Protein levels across bran, embryo and endosperm of mature oat (Avena sativa) grain [1-179 of 1256]

Mature dry oat grains were sectioned, and metabolite imaging by MALDI mass spectrometry was used to outline three regions, which were then cut out by hand with a scalpel. The bran region combines the outer layers (pericarp, seed coat, aleurone and sub-aleurone), the endosperm is the starchy storage tissue, and the embryo is the living seedling axis and scutellum. Many oat proteins are named after their closest characterised homologue in rice, Arabidopsis or other plants.

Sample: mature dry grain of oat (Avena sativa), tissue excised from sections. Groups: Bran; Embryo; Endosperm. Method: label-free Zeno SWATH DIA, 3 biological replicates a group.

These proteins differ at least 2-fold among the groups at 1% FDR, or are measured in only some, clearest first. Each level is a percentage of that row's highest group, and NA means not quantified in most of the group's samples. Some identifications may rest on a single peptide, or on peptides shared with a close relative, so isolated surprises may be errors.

| gene | protein id | description | matched species | Bran | Embryo | Endosperm |
| --- | --- | --- | --- | --- | --- | --- |
| Os02g0637000 | Q6H5X0 | Putative ripening-related protein 2 | Oryza sativa | 100 | <1 | 1 |
| CHI1 | P11955 | 26 kDa endochitinase 1 | Hordeum vulgare | 100 | <1 | 3 |
| PR12 | P35792 | Pathogenesis-related protein PRB1-2 | Hordeum vulgare | 100 | <1 | 6 |
| LTP3 | Q84N29 | Probable non-specific lipid-transfer protein 3 | Triticum aestivum | 3 | 100 | <1 |
| EMB5 | P46517 | Late embryogenesis abundant protein EMB564 | Zea mays | <1 | 100 | 1 |
| IAA1 | P01085 | Alpha-amylase inhibitor 0.19 | Triticum aestivum | 77 | 2 | 100 |
| FRK2 | A2YQL4 | Fructokinase-2 | Oryza sativa | 40 | 2 | 100 |
| OXO2 | P45851 | Oxalate oxidase 2 | Hordeum vulgare | 100 | 26 | 2 |
| alaXL | O57734 | Alanyl-tRNA editing protein AlaX-L | Pyrococcus horikoshii | 38 | 2 | 100 |
| MFT1 | Q656A5 | Protein MOTHER of FT and TFL1 homolog 1 | Oryza sativa | 25 | 2 | 100 |
| B19.4 | Q05191 | Late embryogenesis abundant protein B19.4 | Hordeum vulgare | 6 | 100 | 2 |
| OXO1 | P45850 | Oxalate oxidase 1 | Hordeum vulgare | 100 | 24 | <1 |
| Zlp | P33679 | Zeamatin | Zea mays | 100 | 2 | 7 |
| IAAC2 | P16851 | Alpha-amylase/trypsin inhibitor CM2 | Triticum aestivum | 56 | 2 | 100 |
| Os12g0114500 | O65091 | Non-specific lipid-transfer protein 4 | Oryza sativa | 2 | 100 | 1 |
| PR4B | O64393 | Wheatwin-2 | Triticum aestivum | 100 | 3 | 3 |
| IAAT | P01087 | Alpha-amylase/trypsin inhibitor | Eleusine coracana | 100 | 2 | 86 |
| TPP8 | Q0DDI1 | Probable trehalose-phosphate phosphatase 8 | Oryza sativa | 100 | 60 | 3 |
| SS2 | P31923 | Sucrose synthase 2 | Hordeum vulgare | 48 | 2 | 100 |
| GRXS4 | Q0JM76 | Monothiol glutaredoxin-S4, mitochondrial | Oryza sativa | 62 | 100 | 2 |
| SUS1 | P31924 | Sucrose synthase 1 | Oryza sativa | 44 | 2 | 100 |
| PPDK1 | Q6AVA8 | Pyruvate, phosphate dikinase 1, chloroplastic | Oryza sativa | 100 | 3 | 27 |
| GILT | Q9SV73 | Gamma-interferon-responsive lysosomal thiol protein | Arabidopsis thaliana | 59 | 3 | 100 |
| AVESA.00001b.r3.5Ag0001692 | AVESA.00001b.r3.5Ag0001692.1 | uncharacterized |  | 42 | 100 | 3 |
| IAT2 | P32936 | Alpha-amylase/trypsin inhibitor CMb | Hordeum vulgare | 71 | 3 | 100 |
| PM19L | Q6L4D2 | Membrane protein PM19L | Oryza sativa | 55 | 100 | 3 |
| SPZ2B | P93692 | Serpin-Z2B | Triticum aestivum | 100 | 4 | 93 |
| PV42A | Q9XI37 | SNF1-related protein kinase regulatory subunit gamma-like PV42a | Arabidopsis thaliana | 24 | 100 | 4 |
| OPR12 | B9FFD2 | Putative 12-oxophytodienoate reductase 12 | Oryza sativa | 33 | 4 | 100 |
| AMO | AMO_ARATH | Primary amine oxidase |  | 100 | 16 | 3 |
| IMA1 | P01083 | Alpha-amylase inhibitor 0.28 | Triticum aestivum | 100 | 4 | 70 |
| EMH2 | Q08000 | Em protein H2 | Triticum aestivum | 5 | 100 | 3 |
| APX2 | Q9FE01 | L-ascorbate peroxidase 2, cytosolic | Oryza sativa | 39 | 3 | 100 |
| AVESA.00001b.r3.1Dg0000659 | AVESA.00001b.r3.1Dg0000659.1 | uncharacterized |  | 19 | 100 | 2 |
| At2g24580 | Q9SJA7 | Probable sarcosine oxidase | Arabidopsis thaliana | 64 | 6 | 100 |
| ENL1 | ENL1_ARATH | Early nodulin-like protein 1 |  | 100 | 4 | 95 |
| PATL5 | Q9M0R2 | Patellin-5 | Arabidopsis thaliana | 43 | 5 | 100 |
| OBL1 | F4JFU8 | Triacylglycerol lipase OBL1 | Arabidopsis thaliana | 100 | 3 | NA |
| UP3 | Q9SIP1 | Stress-response A/B barrel domain-containing protein UP3 | Arabidopsis thaliana | 46 | 5 | 100 |
| SBE1 | Q01401 | 1,4-alpha-glucan-branching enzyme, chloroplastic/amyloplastic | Oryza sativa | 38 | 3 | 100 |
| WAXY | P09842 | Granule-bound starch synthase 1, chloroplastic/amyloplastic | Hordeum vulgare | 54 | 3 | 100 |
| HSP16.9C | Q943E7 | 16.9 kDa class I heat shock protein 3 | Oryza sativa | 50 | 100 | 4 |
| Mgst3 | Q9CPU4 | Glutathione S-transferase 3, mitochondrial | Mus musculus | 28 | 100 | 4 |
| IAT1 | P28041 | Alpha-amylase/trypsin inhibitor CMa | Hordeum vulgare | 89 | 3 | 100 |
| Os03g0663800 | Q75GX9 | 63 kDa globulin-like protein | Oryza sativa | 100 | 80 | 2 |
| At2g18540 | F4IQK5 | Vicilin-like seed storage protein At2g18540 | Arabidopsis thaliana | 100 | 50 | 2 |
| TIP3-1 | Q9FWV6 | Probable aquaporin TIP3-1 | Oryza sativa | 100 | 85 | 4 |
| Os11g0303600 | Q53QK0 | Flavonoid O-methyltransferase-like protein Os11g0303600 | Oryza sativa | 37 | 2 | 100 |
| RASTL-2/RASTL-3 | P50696 | Thaumatin-like pathogenesis-related protein 2 | Avena sativa | 100 | 3 | 3 |
| AVESA.00001b.r3.7Ag0001806 | AVESA.00001b.r3.7Ag0001806.1 | uncharacterized |  | 54 | 6 | 100 |
| CLP | Q8S1V1 | Chitinase CLP | Oryza sativa | 100 | 78 | 4 |
| AVESA.00001b.r3.1Cg0001791 | AVESA.00001b.r3.1Cg0001791.1 | uncharacterized |  | 100 | 57 | 3 |
| At2g27730 | Q9ZUX4 | Uncharacterized protein At2g27730, mitochondrial | Arabidopsis thaliana | 40 | 100 | 5 |
| RA5 | Q01881 | Seed allergenic protein RA5 | Oryza sativa | 100 | 5 | 38 |
| EX1 | Q7XD99 | Protein EXECUTER 1, chloroplastic | Oryza sativa | 100 | 6 | 88 |
| SBE1 | Q08047 | 1,4-alpha-glucan-branching enzyme 2, chloroplastic/amyloplastic | Zea mays | 33 | 3 | 100 |
| PP2C50 | Q6L5H6 | Protein phosphatase 2C 50 | Oryza sativa | 25 | 3 | 100 |
| PINB | Q10464 | Puroindoline-B | Triticum aestivum | 77 | 4 | 100 |
| AVEN | P27919 | Avenin | Avena sativa | 80 | 4 | 100 |
| AVESA.00001b.r3.2Cg0002002 | AVESA.00001b.r3.2Cg0002002.3 | uncharacterized |  | 53 | 4 | 100 |
| AGPL1 | Q6AVT2 | Glucose-1-phosphate adenylyltransferase large subunit 1, chloroplastic/amyloplastic | Oryza sativa | 49 | 6 | 100 |
| LTP1 | P07597 | Non-specific lipid-transfer protein 1 | Hordeum vulgare | 100 | 10 | 4 |
| MKK2 | Q9S7U9 | Mitogen-activated protein kinase kinase 2 | Arabidopsis thaliana | 61 | 7 | 100 |
| STO-A | A7LB60 | 11-beta-hydroxysteroid dehydrogenase A | Arachis hypogaea | 74 | 100 | 2 |
| Os10g0493600 | Q9FXT4 | Alpha-galactosidase | Oryza sativa | 100 | 19 | 6 |
| AVESA.00001b.r3.6Ag0000490 | AVESA.00001b.r3.6Ag0000490.1 | uncharacterized |  | 61 | 100 | 4 |
| HMGL | P40620 | HMG1/2-like protein | Vicia faba | 19 | 100 | 6 |
| SMP1 | Q9LE44 | SEED MATURATION PROTEIN 1 | Arabidopsis thaliana | 25 | 100 | 3 |
| GDBB | P06659 | Gamma-gliadin B | Triticum aestivum | 73 | 3 | 100 |
| LEA17 | A3AHG5 | Late embryogenesis abundant protein 17 | Oryza sativa | 32 | 100 | 3 |
| ALDR | P23901 | Aldose reductase | Hordeum vulgare | 30 | 100 | 6 |
| RBG2 | Q9SVM8 | Glycine-rich RNA-binding protein 2, mitochondrial | Arabidopsis thaliana | 31 | 100 | 4 |
| OBAP2A | B4FFK9 | Oil body-associated protein 2A | Zea mays | 47 | 100 | 5 |
| AERO1 | Q9C7S7 | Endoplasmic reticulum oxidoreductin-1 | Arabidopsis thaliana | 44 | 6 | 100 |
| HSP17.6 | P30693 | 17.6 kDa class I heat shock protein | Helianthus annuus | 51 | 100 | 4 |
| AVESA.00001b.r3.1Ag0001894 | AVESA.00001b.r3.1Ag0001894.1 | uncharacterized |  | 51 | 100 | 5 |
| ECP63 | Q9SKP0 | Late embryogenesis abundant protein ECP63 | Arabidopsis thaliana | 51 | 100 | 3 |
| OLE18 | P21641 | Oleosin Zm-II | Zea mays | 100 | 93 | 3 |
| ME1 | P12628 | NADP-dependent malic enzyme | Phaseolus vulgaris | 60 | 100 | 5 |
| PPO | P43309 | Polyphenol oxidase, chloroplastic | Malus domestica | 100 | 61 | 3 |
| PXG1 | G1JSL4 | Peroxygenase 1 | Avena sativa | 76 | 4 | 100 |
| ACR3 | O49285 | ACT domain-containing protein ACR3 | Arabidopsis thaliana | 83 | 6 | 100 |
| HVA1 | P14928 | ABA-inducible protein PHV A1 | Hordeum vulgare | 61 | 100 | 5 |
| HSP21 | P09886 | Small heat shock protein, chloroplastic | Pisum sativum | 30 | 4 | 100 |
| AVESA.00001b.r3.6Cg0002290 | AVESA.00001b.r3.6Cg0002290.1 | uncharacterized |  | 52 | 100 | 3 |
| PYL3 | Q6EN42 | Abscisic acid receptor PYL3 | Oryza sativa | 47 | 5 | 100 |
| BT1 | P29518 | Adenine nucleotide transporter BT1, chloroplastic/amyloplastic/mitochondrial | Zea mays | 26 | 5 | 100 |
| APG | Q9LU14 | GDSL esterase/lipase APG | Arabidopsis thaliana | 77 | 7 | 100 |
| SSG2 | P14812 | 12S seed storage globulin 2 | Avena sativa | 65 | 4 | 100 |
| AVESA.00001b.r3.4Ag0000607 | AVESA.00001b.r3.4Ag0000607.1 | uncharacterized |  | 100 | 6 | 93 |
| OBAP1A | B4FFZ9 | Oil body-associated protein 1A | Zea mays | 37 | 100 | 7 |
| RAB28 | Q9LJ97 | Late embryogenesis abundant protein 31 | Arabidopsis thaliana | 42 | 100 | 4 |
| DHAR1 | Q65XA0 | Probable glutathione S-transferase DHAR1, cytosolic | Oryza sativa | 55 | 9 | 100 |
| At2g28490 | Q9SK09 | Vicilin-like seed storage protein At2g28490 | Arabidopsis thaliana | 94 | 100 | 5 |
| PDIL1-4 | Q67IX6 | Protein disulfide isomerase-like 1-4 | Oryza sativa | 78 | 9 | 100 |
| RABA3 | Q9LNK1 | Ras-related protein RABA3 | Arabidopsis thaliana | 43 | 4 | 100 |
| OLE16 | Q42980 | Oleosin 16 kDa | Oryza sativa | 90 | 100 | 3 |
| GMPM1 | Q01417 | 18 kDa seed maturation protein | Glycine max | 49 | 100 | 5 |
| MTH_273 | O26373 | UPF0098 protein MTH_273 | Methanothermobacter thermautotrophicus | 30 | 100 | 8 |
| RAB25 | P30287 | Dehydrin Rab25 | Oryza sativa | 55 | 100 | 2 |
| E13B | P15737 | Glucan endo-1,3-beta-glucosidase GII | Hordeum vulgare | 100 | 8 | 26 |
| GLGS | P55238 | Glucose-1-phosphate adenylyltransferase small subunit, chloroplastic/amyloplastic | Hordeum vulgare | 30 | 8 | 100 |
| RAB15 | Q00742 | Dehydrin Rab15 | Triticum aestivum | 31 | 100 | 3 |
| OEP162 | Q0WMZ5 | Outer envelope pore protein 16-2, chloroplastic | Arabidopsis thaliana | 34 | 100 | 2 |
| AVESA.00001b.r3.2Cg0002725 | AVESA.00001b.r3.2Cg0002725.1 | uncharacterized |  | 36 | 100 | 4 |
| Os05g0140800 | Q75KH3 | Glucose and ribitol dehydrogenase homolog | Oryza sativa | 60 | 100 | 6 |
| AVESA.00001b.r3.5Cg0000340 | AVESA.00001b.r3.5Cg0000340.1 | uncharacterized |  | 53 | 8 | 100 |
| AVESA.00001b.r3.7Cg0001758 | AVESA.00001b.r3.7Cg0001758.1 | uncharacterized |  | 84 | 5 | 100 |
| OBL1 | A0A1S3ZP85 | Triacylglycerol lipase OBL1 | Nicotiana tabacum | 100 | 4 | 5 |
| GLU-D1-2B | P10387 | Glutenin, high molecular weight subunit DY10 | Triticum aestivum | 77 | 4 | 100 |
| AGI | P15312 | Root-specific lectin | Hordeum vulgare | 100 | 5 | 33 |
| PATL3 | Q56Z59 | Patellin-3 | Arabidopsis thaliana | 51 | 9 | 100 |
| AVESA.00001b.r3.4Ag0000128 | AVESA.00001b.r3.4Ag0000128.1 | uncharacterized |  | 29 | 8 | 100 |
| PER1 | Q6W8Q2 | 1-Cys peroxiredoxin PER1 | Triticum aestivum | 49 | 100 | 9 |
| VSR2 | O22925 | Vacuolar-sorting receptor 2 | Arabidopsis thaliana | 73 | 5 | 100 |
| PAZ7 | Q43492 | Serpin-Z7 | Hordeum vulgare | 78 | 6 | 100 |
| At4g12130 | Q8L733 | Putative transferase At4g12130, mitochondrial | Arabidopsis thaliana | 50 | 100 | 8 |
| PMGI | P35493 | 2,3-bisphosphoglycerate-independent phosphoglycerate mutase | Ricinus communis | 27 | 100 | 5 |
| TIP2-2 | Q5Z6F0 | Probable aquaporin TIP2-2 | Oryza sativa | 2 | 100 | NA |
| OLE | A6MGW7 | Oleosin | Lilium longiflorum | 100 | 96 | 3 |
| GAD | Q07346 | Glutamate decarboxylase | Petunia hybrida | 20 | 100 | 4 |
| PHS1 | Q9LIB2 | Alpha-glucan phosphorylase 1 | Arabidopsis thaliana | 78 | 8 | 100 |
| AVESA.00001b.r3.1Ag0000683 | AVESA.00001b.r3.1Ag0000683.2 | uncharacterized |  | 24 | 100 | 4 |
| RER6 | Q8RWG3 | Protein RETICULATA-RELATED 6, chloroplastic | Arabidopsis thaliana | 34 | 100 | 7 |
| VPE1 | Q84LM2 | Vacuolar-processing enzyme beta-isozyme 1 | Oryza sativa | 100 | 9 | 95 |
| ALA2 | P52894 | Alanine aminotransferase 2 | Hordeum vulgare | 44 | 11 | 100 |
| AVESA.00001b.r3.2Dg0001037 | AVESA.00001b.r3.2Dg0001037.1 | uncharacterized |  | 41 | 100 | 8 |
| OBAP2B | B6UI56 | Oil body-associated protein 2B | Zea mays | 51 | 100 | 7 |
| MS | Q7XUG1 | Malate synthase | Oryza sativa | 100 | 29 | 5 |
| APX1 | A2XFC7 | L-ascorbate peroxidase 1, cytosolic | Oryza sativa | 14 | 4 | 100 |
| DPE1 | Q8LI30 | 4-alpha-glucanotransferase DPE1, chloroplastic/amyloplastic | Oryza sativa | 77 | 9 | 100 |
| SS1 | P31922 | Sucrose synthase 1 | Hordeum vulgare | 41 | 11 | 100 |
| GLO3 | B8AUI3 | Glycolate oxidase 3 | Oryza sativa | 100 | 21 | 5 |
| ICL | Q6Z6M4 | Isocitrate lyase | Oryza sativa | 100 | 7 | NA |
| SSG1 | P12615 | 12S seed storage globulin 1 | Avena sativa | 84 | 6 | 100 |
| RITF1 | Q1G3Q4 | Protein RGF1 INDUCIBLE TRANSCRIPTION FACTOR 1 | Arabidopsis thaliana | 45 | 6 | 100 |
| OLE16 | P13436 | Oleosin Zm-I | Zea mays | 100 | 71 | 4 |
| Os05g0567100 | Q42456 | Aspartic proteinase oryzasin-1 | Oryza sativa | 100 | 7 | 68 |
| HSP18.1 | P19037 | 18.1 kDa class I heat shock protein | Arabidopsis thaliana | 38 | 100 | 4 |
| CLPP2 | Q9FN42 | ATP-dependent Clp protease proteolytic subunit 2, mitochondrial | Arabidopsis thaliana | 48 | 12 | 100 |
| ADT2 | D3U716 | Arogenate dehydratase 2 | Petunia hybrida | 58 | 6 | 100 |
| Os04g0452000 | Q7XQU7 | Probable protein phosphatase 2C 41 | Oryza sativa | 82 | 7 | 100 |
| PFK2 | Q9FIK0 | ATP-dependent 6-phosphofructokinase 2 | Arabidopsis thaliana | 50 | 100 | 8 |
| FLA7 | Q9SJ81 | Fasciclin-like arabinogalactan protein 7 | Arabidopsis thaliana | NA | 6 | 100 |
| ROMT-17 | Q7F8T6 | Tricin synthase 2 | Oryza sativa | 48 | 10 | 100 |
| HSD1 | P0DKC5 | 11-beta-hydroxysteroid dehydrogenase 1A | Arabidopsis thaliana | 69 | 100 | 4 |
| IGPS | P49572 | Indole-3-glycerol phosphate synthase, chloroplastic | Arabidopsis thaliana | 78 | 12 | 100 |
| AVESA.00001b.r3.6Ag0000504 | AVESA.00001b.r3.6Ag0000504.1 | uncharacterized |  | 45 | 100 | 8 |
| Os07g0281700 | Q6Z351 | Putative aldehyde oxidase-like protein | Oryza sativa | 100 | 12 | 61 |
| LTP2-A | Q7XJ39 | Non-specific lipid-transfer protein 2A | Oryza sativa | 7 | 100 | NA |
| TPRP-F1 | Q00451 | 36.4 kDa proline-rich protein | Solanum lycopersicum | 3 | 100 | 4 |
| HMGL | P40621 | HMG1/2-like protein | Triticum aestivum | 73 | 100 | 7 |
| OsI_13867 | B8AL97 | Cupincin | Oryza sativa | 73 | 100 | 3 |
| LACS9 | Q9CAP8 | Long chain acyl-CoA synthetase 9, chloroplastic | Arabidopsis thaliana | 56 | 11 | 100 |
| RTNLB2 | Q9SUT9 | Reticulon-like protein B2 | Arabidopsis thaliana | 55 | 100 | 7 |
| AVESA.00001b.r3.4Ag0002569 | AVESA.00001b.r3.4Ag0002569.1 | uncharacterized |  | 71 | 4 | 100 |
| AVESA.00001b.r3.2Dg0001184 | AVESA.00001b.r3.2Dg0001184.1 | uncharacterized |  | 63 | 5 | 100 |
| ADH1 | P05336 | Alcohol dehydrogenase 1 | Hordeum vulgare | 73 | 100 | 9 |
| FABZ | FABZ_THEEB | 3-hydroxyacyl-[acyl-carrier-protein] dehydratase FabZ {ECO:0000255 |  | 40 | 10 | 100 |
| IBB1 | P07679 | Bowman-Birk type trypsin inhibitor TI1 | Coix lacryma-jobi | 6 | 100 | 5 |
| ALDH2C4 | Q56YU0 | Aldehyde dehydrogenase family 2 member C4 | Arabidopsis thaliana | 68 | 13 | 100 |
| ISU1 | Q8LR34 | Iron-sulfur cluster assembly protein 1 | Oryza sativa | 50 | 100 | 10 |
| spast | Q6NW58 | Spastin | Danio rerio | 20 | 100 | 6 |
| XDH | Q6AUV1 | Xanthine dehydrogenase | Oryza sativa | 70 | 100 | 6 |
| PCO1 | Q9LXG9 | Plant cysteine oxidase 1 | Arabidopsis thaliana | 36 | 8 | 100 |
| CLPB3 | Q0E3C8 | Chaperone protein ClpB3, mitochondrial | Oryza sativa | 40 | 100 | 7 |
| CAPP1 | P29193 | Phosphoenolpyruvate carboxylase, housekeeping isozyme | Saccharum hybrid | 54 | 6 | 100 |
| CHIT1 | Q9SLP4 | Chitinase 1 | Tulipa saxatilis | 100 | 36 | 7 |
| SBEI | Q41058 | 1,4-alpha-glucan-branching enzyme 1, chloroplastic/amyloplastic | Pisum sativum | 45 | 14 | 100 |
| Os06g0698300 | Q5Z6F5 | Probable protein phosphatase 2C 59 | Oryza sativa | 78 | 100 | 8 |
| Sb03g046810 | P84516 | Cationic peroxidase SPC4 | Sorghum bicolor | 100 | 79 | 5 |
| MORF8 | Q9LKA5 | Multiple organellar RNA editing factor 8, chloroplastic/mitochondrial | Arabidopsis thaliana | 27 | 100 | 9 |
| SOP1 | Q9SQ57 | Peroxygenase | Sesamum indicum | 72 | 100 | 7 |
| IAA | P16969 | Alpha-amylase/trypsin inhibitor | Hordeum vulgare | 100 | 8 | 59 |
| At5g58090 | Q93Z08 | Glucan endo-1,3-beta-glucosidase 6 | Arabidopsis thaliana | 100 | 11 | 54 |
| TIL | Q9FGT8 | Temperature-induced lipocalin-1 | Arabidopsis thaliana | 39 | 100 | 12 |
| PDI | P52589 | Protein disulfide-isomerase | Triticum aestivum | 59 | 14 | 100 |
| GSTU1 | Q10CE7 | Probable glutathione S-transferase GSTU1 | Oryza sativa | 39 | 100 | 12 |
| XTH8 | Q76BW5 | Xyloglucan endotransglycosylase/hydrolase protein 8 | Oryza sativa | 92 | 13 | 100 |

Late embryogenesis abundant proteins such as EMB564 and B19.4, together with PM19L, peak in the embryo, in keeping with its role in surviving desiccation. Several alpha-amylase/trypsin inhibitors and sucrose synthases peak in the endosperm, though some of these inhibitors are highest in the bran. Defence proteins, including a chitinase, pathogenesis-related proteins, wheatwin, zeamatin and the germin-like oxalate oxidases, are highest in the bran. Because the regions were excised by hand at millimetre scale and the bran includes the protein-rich aleurone and sub-aleurone layers, some overlap between compartments is expected.